# Anionic metabolites in mouse gastrocnemius after hindlimb immobilization or FoxO1 overexpression

This profile compares gastrocnemius muscle from young adult male control mice, mice with one hindlimb immobilized in a plaster cast for seven days, and transgenic mice overexpressing FoxO1. FoxO1 is a transcription factor that drives muscle atrophy by inducing protein breakdown and autophagy genes. Negatively charged polar metabolites, such as sugar phosphates, nucleotides and organic acids, were measured by capillary electrophoresis mass spectrometry.

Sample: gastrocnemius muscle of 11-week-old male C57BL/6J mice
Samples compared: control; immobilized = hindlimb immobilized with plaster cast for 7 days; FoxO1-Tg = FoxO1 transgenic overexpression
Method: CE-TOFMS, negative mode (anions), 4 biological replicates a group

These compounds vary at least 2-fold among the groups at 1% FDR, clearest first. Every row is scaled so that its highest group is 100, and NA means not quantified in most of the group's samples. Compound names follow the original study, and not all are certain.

| molecule | control | immobilized | FoxO1-Tg |
| --- | --- | --- | --- |
| Pantothenic acid | 83 | 21 | 100 |
| Glucose 6-phosphate | 100 | 20 | 57 |
| CMP | 28 | 65 | 100 |
| Fructose 1,6-bisphosphate | 100 | 29 | 64 |
| Fructose 6-phosphate | 100 | 25 | 60 |
| UDP-glucose or UDP-galactose | 32 | 100 | 39 |
| CMP-N-acetylneuraminic acid | 55 | 100 | 30 |
| UMP | 33 | 63 | 100 |
| Phosphoenolpyruvic acid | 31 | 57 | 100 |
| Glucose 1-phosphate | 100 | 34 | 73 |
| GMP | 45 | 66 | 100 |
| Ascorbic acid | 56 | 100 | 45 |
| CTP | 50 | 100 | 64 |
| 3-Hydroxybutyric acid | 55 | 43 | 100 |
| Dihydroxyacetone phosphate | 100 | 46 | 60 |

Early glycolytic and glycogen-linked sugar phosphates (glucose 6-phosphate, glucose 1-phosphate, fructose 6-phosphate, fructose 1,6-bisphosphate, dihydroxyacetone phosphate) are highest in control muscle and lowest after immobilization. CMP, UMP, GMP, phosphoenolpyruvate and the ketone body 3-hydroxybutyrate peak in FoxO1-transgenic muscle. Pantothenic acid is markedly lower in immobilized muscle than in either other group.